== Subcellular fractions of human fibroblasts with and without Sendai virus infection (1 to 97 of 6222) ==

Human fibroblasts were either left uninfected or infected with Sendai virus, an RNA virus that strongly activates the RIG-I/MAVS antiviral sensing pathway. Cells were separated into nuclear, organelle (membrane-bound) and cytosolic fractions, and proteins were measured in each. Comparing where a protein sits in infected and uninfected cells can reveal relocalisation during viral sensing, such as cytoplasm-to-nucleus movement of transcriptional coactivators.

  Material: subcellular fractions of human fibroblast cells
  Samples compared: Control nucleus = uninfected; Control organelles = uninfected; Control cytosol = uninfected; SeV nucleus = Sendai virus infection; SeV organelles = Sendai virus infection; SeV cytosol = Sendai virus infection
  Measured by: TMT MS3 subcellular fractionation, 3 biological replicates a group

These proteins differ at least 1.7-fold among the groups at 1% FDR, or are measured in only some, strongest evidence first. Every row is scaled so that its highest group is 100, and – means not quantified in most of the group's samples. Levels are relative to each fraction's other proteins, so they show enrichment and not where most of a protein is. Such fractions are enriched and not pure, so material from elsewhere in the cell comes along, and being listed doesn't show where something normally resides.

  ADH5 Alcohol dehydrogenase class-3 [Control nucleus = 5, Control organelles = 5, Control cytosol = 93, SeV nucleus = 6, SeV organelles = 5, SeV cytosol = 100]
  ESD S-formylglutathione hydrolase [Control nucleus = 5, Control organelles = 4, Control cytosol = 90, SeV nucleus = 6, SeV organelles = 5, SeV cytosol = 100]
  IFIT3 Interferon-induced protein with tetratricopeptide repeats 3 [Control nucleus = 3, Control organelles = 3, Control cytosol = 7, SeV nucleus = 12, SeV organelles = 24, SeV cytosol = 100]
  SH3BGRL Adapter SH3BGRL [Control nucleus = 4, Control organelles = 5, Control cytosol = 100, SeV nucleus = 5, SeV organelles = 6, SeV cytosol = 93]
  TALDO1 Transaldolase [Control nucleus = 9, Control organelles = 4, Control cytosol = 100, SeV nucleus = 7, SeV organelles = 5, SeV cytosol = 96]
  GDI1 Rab GDP dissociation inhibitor alpha [Control nucleus = 6, Control organelles = 8, Control cytosol = 100, SeV nucleus = 7, SeV organelles = 9, SeV cytosol = 99]
  TPMT Thiopurine S-methyltransferase [Control nucleus = 6, Control organelles = 7, Control cytosol = 100, SeV nucleus = 6, SeV organelles = 7, SeV cytosol = 96]
  UCHL1 Ubiquitin carboxyl-terminal hydrolase isozyme L1 [Control nucleus = 6, Control organelles = 5, Control cytosol = 100, SeV nucleus = 6, SeV organelles = 6, SeV cytosol = 94]
  TUBB3 Tubulin beta-3 chain [Control nucleus = 6, Control organelles = 7, Control cytosol = 100, SeV nucleus = 6, SeV organelles = 8, SeV cytosol = 98]
  PARK7 Parkinson disease protein 7 [Control nucleus = 6, Control organelles = 7, Control cytosol = 91, SeV nucleus = 7, SeV organelles = 7, SeV cytosol = 100]
  WARS1 Tryptophan--tRNA ligase, cytoplasmic [Control nucleus = 6, Control organelles = 7, Control cytosol = 69, SeV nucleus = 7, SeV organelles = 10, SeV cytosol = 100]
  GOT1 Aspartate aminotransferase, cytoplasmic [Control nucleus = 5, Control organelles = 5, Control cytosol = 84, SeV nucleus = 6, SeV organelles = 6, SeV cytosol = 100]
  PPA1 Inorganic pyrophosphatase [Control nucleus = 7, Control organelles = 6, Control cytosol = 89, SeV nucleus = 8, SeV organelles = 6, SeV cytosol = 100]
  ARMT1 Damage-control phosphatase ARMT1 [Control nucleus = 6, Control organelles = 6, Control cytosol = 96, SeV nucleus = 6, SeV organelles = 7, SeV cytosol = 100]
  GLO1 Lactoylglutathione lyase [Control nucleus = 5, Control organelles = 5, Control cytosol = 100, SeV nucleus = 5, SeV organelles = 6, SeV cytosol = 95]
  PSAT1 Phosphoserine aminotransferase [Control nucleus = 4, Control organelles = 4, Control cytosol = 90, SeV nucleus = 5, SeV organelles = 5, SeV cytosol = 100]
  TUBB4B Tubulin beta-4B chain [Control nucleus = 6, Control organelles = 7, Control cytosol = 100, SeV nucleus = 7, SeV organelles = 8, SeV cytosol = 96]
  SOD1 Superoxide dismutase [Cu-Zn] [Control nucleus = 6, Control organelles = 7, Control cytosol = 100, SeV nucleus = 7, SeV organelles = 6, SeV cytosol = 99]
  NUDT5 ADP-sugar pyrophosphatase [Control nucleus = 6, Control organelles = 5, Control cytosol = 100, SeV nucleus = 6, SeV organelles = 6, SeV cytosol = 88]
  PRDX6 Peroxiredoxin-6 [Control nucleus = 6, Control organelles = 7, Control cytosol = 95, SeV nucleus = 7, SeV organelles = 8, SeV cytosol = 100]
  TXN Thioredoxin [Control nucleus = 5, Control organelles = 6, Control cytosol = 100, SeV nucleus = 6, SeV organelles = 8, SeV cytosol = 98]
  RNPEP Aminopeptidase B [Control nucleus = 7, Control organelles = 7, Control cytosol = 100, SeV nucleus = 8, SeV organelles = 8, SeV cytosol = 100]
  CLIC1 Chloride intracellular channel protein 1 [Control nucleus = 6, Control organelles = 8, Control cytosol = 94, SeV nucleus = 7, SeV organelles = 9, SeV cytosol = 100]
  GSS Glutathione synthetase [Control nucleus = 7, Control organelles = 6, Control cytosol = 99, SeV nucleus = 7, SeV organelles = 8, SeV cytosol = 100]
  DPP3 Dipeptidyl peptidase 3 [Control nucleus = 5, Control organelles = 5, Control cytosol = 93, SeV nucleus = 5, SeV organelles = 5, SeV cytosol = 100]
  TUBA1A Tubulin alpha-1A chain [Control nucleus = 6, Control organelles = 7, Control cytosol = 88, SeV nucleus = 6, SeV organelles = 8, SeV cytosol = 100]
  SERPINB8 Serpin B8 [Control nucleus = 7, Control organelles = 6, Control cytosol = 100, SeV nucleus = 7, SeV organelles = 6, SeV cytosol = 95]
  DBI Acyl-CoA-binding protein [Control nucleus = 6, Control organelles = 7, Control cytosol = 98, SeV nucleus = 7, SeV organelles = 8, SeV cytosol = 100]
  PNP Purine nucleoside phosphorylase [Control nucleus = 5, Control organelles = 6, Control cytosol = 80, SeV nucleus = 7, SeV organelles = 8, SeV cytosol = 100]
  PEA15 Astrocytic phosphoprotein PEA-15 [Control nucleus = 4, Control organelles = 4, Control cytosol = 100, SeV nucleus = 5, SeV organelles = 4, SeV cytosol = 76]
  ARHGDIA Rho GDP-dissociation inhibitor 1 [Control nucleus = 6, Control organelles = 8, Control cytosol = 91, SeV nucleus = 6, SeV organelles = 8, SeV cytosol = 100]
  CMPK1 UMP-CMP kinase [Control nucleus = 8, Control organelles = 7, Control cytosol = 98, SeV nucleus = 7, SeV organelles = 8, SeV cytosol = 100]
  ATOX1 Copper transport protein ATOX1 [Control nucleus = 4, Control organelles = 3, Control cytosol = 100, SeV nucleus = 5, SeV organelles = 5, SeV cytosol = 98]
  PREP Prolyl endopeptidase [Control nucleus = 6, Control organelles = 6, Control cytosol = 100, SeV nucleus = 7, SeV organelles = 8, SeV cytosol = 98]
  PGAM1 Phosphoglycerate mutase 1 [Control nucleus = 7, Control organelles = 8, Control cytosol = 100, SeV nucleus = 8, SeV organelles = 9, SeV cytosol = 99]
  NQO1 NAD(P)H dehydrogenase [quinone] 1 [Control nucleus = 7, Control organelles = 6, Control cytosol = 98, SeV nucleus = 8, SeV organelles = 7, SeV cytosol = 100]
  GDI2 Rab GDP dissociation inhibitor beta [Control nucleus = 7, Control organelles = 12, Control cytosol = 99, SeV nucleus = 8, SeV organelles = 13, SeV cytosol = 100]
  PGM1 Phosphoglucomutase-1 [Control nucleus = 7, Control organelles = 7, Control cytosol = 100, SeV nucleus = 7, SeV organelles = 7, SeV cytosol = 97]
  ENO1 Alpha-enolase [Control nucleus = 6, Control organelles = 7, Control cytosol = 93, SeV nucleus = 7, SeV organelles = 7, SeV cytosol = 100]
  ENO2 Gamma-enolase [Control nucleus = 6, Control organelles = 6, Control cytosol = 98, SeV nucleus = 7, SeV organelles = 7, SeV cytosol = 100]
  CNDP2 Cytosolic non-specific dipeptidase [Control nucleus = 5, Control organelles = 6, Control cytosol = 99, SeV nucleus = 6, SeV organelles = 6, SeV cytosol = 100]
  IFIT1 Antiviral innate immune response effector IFIT1 [Control nucleus = 4, Control organelles = 6, Control cytosol = 10, SeV nucleus = 24, SeV organelles = 37, SeV cytosol = 100]
  OLA1 Obg-like ATPase 1 [Control nucleus = 7, Control organelles = 9, Control cytosol = 99, SeV nucleus = 8, SeV organelles = 11, SeV cytosol = 100]
  FSCN1 Fascin [Control nucleus = 7, Control organelles = 10, Control cytosol = 93, SeV nucleus = 7, SeV organelles = 10, SeV cytosol = 100]
  BLVRB Flavin reductase (NADPH) [Control nucleus = 6, Control organelles = 6, Control cytosol = 96, SeV nucleus = 6, SeV organelles = 7, SeV cytosol = 100]
  F Fusion glycoprotein F0 from Sendai virus [Control nucleus = 2, Control organelles = 3, Control cytosol = 7, SeV nucleus = 40, SeV organelles = 100, SeV cytosol = 10]
  PDXK Pyridoxal kinase [Control nucleus = 6, Control organelles = 5, Control cytosol = 100, SeV nucleus = 6, SeV organelles = 6, SeV cytosol = 100]
  NPEPPS Puromycin-sensitive aminopeptidase [Control nucleus = 7, Control organelles = 6, Control cytosol = 100, SeV nucleus = 7, SeV organelles = 8, SeV cytosol = 98]
  COTL1 Coactosin-like protein [Control nucleus = 6, Control organelles = 9, Control cytosol = 97, SeV nucleus = 7, SeV organelles = 10, SeV cytosol = 100]
  PEBP1 Phosphatidylethanolamine-binding protein 1 [Control nucleus = 5, Control organelles = 6, Control cytosol = 100, SeV nucleus = 5, SeV organelles = 6, SeV cytosol = 94]
  XPNPEP1 Xaa-Pro aminopeptidase 1 [Control nucleus = 6, Control organelles = 7, Control cytosol = 100, SeV nucleus = 6, SeV organelles = 7, SeV cytosol = 91]
  GSTP1 Glutathione S-transferase P [Control nucleus = 7, Control organelles = 7, Control cytosol = 100, SeV nucleus = 7, SeV organelles = 7, SeV cytosol = 93]
  LGALS1 Galectin-1 [Control nucleus = 8, Control organelles = 9, Control cytosol = 100, SeV nucleus = 9, SeV organelles = 11, SeV cytosol = 99]
  PTGR2 Prostaglandin reductase 2 [Control nucleus = 6, Control organelles = 6, Control cytosol = 98, SeV nucleus = 6, SeV organelles = 7, SeV cytosol = 100]
  FABP5 Fatty acid-binding protein 5 [Control nucleus = 6, Control organelles = 8, Control cytosol = 87, SeV nucleus = 7, SeV organelles = 10, SeV cytosol = 100]
  ANXA5 Annexin A5 [Control nucleus = 6, Control organelles = 7, Control cytosol = 99, SeV nucleus = 6, SeV organelles = 8, SeV cytosol = 100]
  LTA4H Leukotriene A-4 hydrolase [Control nucleus = 8, Control organelles = 6, Control cytosol = 100, SeV nucleus = 8, SeV organelles = 6, SeV cytosol = 92]
  TUBA1C Tubulin alpha-1C chain [Control nucleus = 7, Control organelles = 8, Control cytosol = 84, SeV nucleus = 8, SeV organelles = 10, SeV cytosol = 100]
  RALA Ras-related protein Ral-A [Control nucleus = 49, Control organelles = 100, Control cytosol = 8, SeV nucleus = 49, SeV organelles = 90, SeV cytosol = 7]
  NHLRC2 NHL repeat-containing protein 2 [Control nucleus = 7, Control organelles = 10, Control cytosol = 100, SeV nucleus = 7, SeV organelles = 10, SeV cytosol = 100]
  NME2 Nucleoside diphosphate kinase B [Control nucleus = 8, Control organelles = 8, Control cytosol = 99, SeV nucleus = 8, SeV organelles = 9, SeV cytosol = 100]
  HINT1 Adenosine 5'-monophosphoramidase HINT1 [Control nucleus = 7, Control organelles = 9, Control cytosol = 100, SeV nucleus = 8, SeV organelles = 9, SeV cytosol = 98]
  NRDC Nardilysin [Control nucleus = 8, Control organelles = 8, Control cytosol = 99, SeV nucleus = 9, SeV organelles = 9, SeV cytosol = 100]
  TKT Transketolase [Control nucleus = 10, Control organelles = 6, Control cytosol = 94, SeV nucleus = 9, SeV organelles = 8, SeV cytosol = 100]
  TUBB2A Tubulin beta-2A chain [Control nucleus = 7, Control organelles = 7, Control cytosol = 88, SeV nucleus = 8, SeV organelles = 9, SeV cytosol = 100]
  CRKL Crk-like protein [Control nucleus = 7, Control organelles = 9, Control cytosol = 89, SeV nucleus = 7, SeV organelles = 10, SeV cytosol = 100]
  IFIH1 Interferon-induced helicase C domain-containing protein 1 [Control nucleus = 5, Control organelles = 5, Control cytosol = 12, SeV nucleus = 14, SeV organelles = 30, SeV cytosol = 100]
  HSPA4 Heat shock 70 kDa protein 4 [Control nucleus = 14, Control organelles = 8, Control cytosol = 100, SeV nucleus = 15, SeV organelles = 8, SeV cytosol = 91]
  SAE1 SUMO-activating enzyme subunit 1 [Control nucleus = 24, Control organelles = 7, Control cytosol = 91, SeV nucleus = 19, SeV organelles = 7, SeV cytosol = 100]
  PFN1 Profilin-1 [Control nucleus = 5, Control organelles = 7, Control cytosol = 95, SeV nucleus = 6, SeV organelles = 7, SeV cytosol = 100]
  TPI1 Triosephosphate isomerase [Control nucleus = 6, Control organelles = 7, Control cytosol = 96, SeV nucleus = 7, SeV organelles = 7, SeV cytosol = 100]
  TUBB6 Tubulin beta-6 chain [Control nucleus = 8, Control organelles = 9, Control cytosol = 98, SeV nucleus = 9, SeV organelles = 9, SeV cytosol = 100]
  ST13 Hsc70-interacting protein [Control nucleus = 9, Control organelles = 8, Control cytosol = 100, SeV nucleus = 10, SeV organelles = 10, SeV cytosol = 98]
  HSPB1 Heat shock protein beta-1 [Control nucleus = 8, Control organelles = 8, Control cytosol = 98, SeV nucleus = 12, SeV organelles = 8, SeV cytosol = 100]
  CAP1 Adenylyl cyclase-associated protein 1 [Control nucleus = 8, Control organelles = 11, Control cytosol = 96, SeV nucleus = 8, SeV organelles = 12, SeV cytosol = 100]
  HSPH1 Heat shock protein 105 kDa [Control nucleus = 11, Control organelles = 8, Control cytosol = 100, SeV nucleus = 11, SeV organelles = 9, SeV cytosol = 100]
  TUBA4A Tubulin alpha-4A chain [Control nucleus = 5, Control organelles = 8, Control cytosol = 91, SeV nucleus = 6, SeV organelles = 8, SeV cytosol = 100]
  PDLIM1 PDZ and LIM domain protein 1 [Control nucleus = 15, Control organelles = 8, Control cytosol = 100, SeV nucleus = 16, SeV organelles = 9, SeV cytosol = 96]
  SMS Spermine synthase [Control nucleus = 6, Control organelles = 7, Control cytosol = 100, SeV nucleus = 7, SeV organelles = 8, SeV cytosol = 97]
  ACAT2 Acetyl-CoA acetyltransferase, cytosolic [Control nucleus = 8, Control organelles = 8, Control cytosol = 98, SeV nucleus = 10, SeV organelles = 9, SeV cytosol = 100]
  ANXA1 Annexin A1 [Control nucleus = 7, Control organelles = 8, Control cytosol = 92, SeV nucleus = 7, SeV organelles = 10, SeV cytosol = 100]
  CYB5R2 NADH-cytochrome b5 reductase 2 [Control nucleus = 7, Control organelles = 6, Control cytosol = 95, SeV nucleus = 7, SeV organelles = 7, SeV cytosol = 100]
  NARS1 Asparagine--tRNA ligase, cytoplasmic [Control nucleus = 8, Control organelles = 7, Control cytosol = 100, SeV nucleus = 9, SeV organelles = 9, SeV cytosol = 100]
  GLOD4 Glyoxalase domain-containing protein 4 [Control nucleus = 5, Control organelles = 6, Control cytosol = 100, SeV nucleus = 5, SeV organelles = 6, SeV cytosol = 93]
  NAT1 Arylamine N-acetyltransferase 1 [Control nucleus = 5, Control organelles = 6, Control cytosol = 100, SeV nucleus = 6, SeV organelles = 7, SeV cytosol = 98]
  NUTF2 Nuclear transport factor 2 [Control nucleus = 6, Control organelles = 7, Control cytosol = 92, SeV nucleus = 7, SeV organelles = 8, SeV cytosol = 100]
  NUDT2 Bis(5'-nucleosyl)-tetraphosphatase [asymmetrical] [Control nucleus = 6, Control organelles = 9, Control cytosol = 86, SeV nucleus = 8, SeV organelles = 9, SeV cytosol = 100]
  GSTM2 Glutathione S-transferase Mu 2 [Control nucleus = 6, Control organelles = 5, Control cytosol = 85, SeV nucleus = 7, SeV organelles = 7, SeV cytosol = 100]
  NFKBIB NF-kappa-B inhibitor beta [Control nucleus = 5, Control organelles = 7, Control cytosol = 100, SeV nucleus = 2, SeV organelles = 4, SeV cytosol = 31]
  ADK Adenosine kinase [Control nucleus = 6, Control organelles = 6, Control cytosol = 90, SeV nucleus = 7, SeV organelles = 7, SeV cytosol = 100]
  GON7 EKC/KEOPS complex subunit GON7 [Control nucleus = 22, Control organelles = 6, Control cytosol = 95, SeV nucleus = 20, SeV organelles = 5, SeV cytosol = 100]
  AKR1A1 Aldo-keto reductase family 1 member A1 [Control nucleus = 7, Control organelles = 7, Control cytosol = 90, SeV nucleus = 7, SeV organelles = 7, SeV cytosol = 100]
  UBA6 Ubiquitin-like modifier-activating enzyme 6 [Control nucleus = 8, Control organelles = 10, Control cytosol = 100, SeV nucleus = 9, SeV organelles = 12, SeV cytosol = 93]
  ANXA6 Annexin A6 [Control nucleus = 8, Control organelles = 7, Control cytosol = 93, SeV nucleus = 9, SeV organelles = 9, SeV cytosol = 100]
  MDH1 Malate dehydrogenase, cytoplasmic [Control nucleus = 7, Control organelles = 7, Control cytosol = 100, SeV nucleus = 7, SeV organelles = 8, SeV cytosol = 95]
  UTP11 Probable U3 small nucleolar RNA-associated protein 11 [Control nucleus = 100, Control organelles = 16, Control cytosol = 6, SeV nucleus = 85, SeV organelles = 11, SeV cytosol = 4]
  PPIA Peptidyl-prolyl cis-trans isomerase A [Control nucleus = 8, Control organelles = 9, Control cytosol = 100, SeV nucleus = 8, SeV organelles = 9, SeV cytosol = 96]

Soluble cytoplasmic enzymes and redox proteins such as ADH5, TALDO1, PRDX6, SOD1 and thioredoxin peak in the cytosolic fraction under both conditions, and SAP18 peaks in the nuclear fraction, as expected. The interferon-induced protein IFIT3 rises strongly in infected cells, most in the cytosol. The secreted chemokine CXCL12 and the lysosomal sialidase NEU1 peak in the organelle fraction, which holds secretory and lysosomal compartments.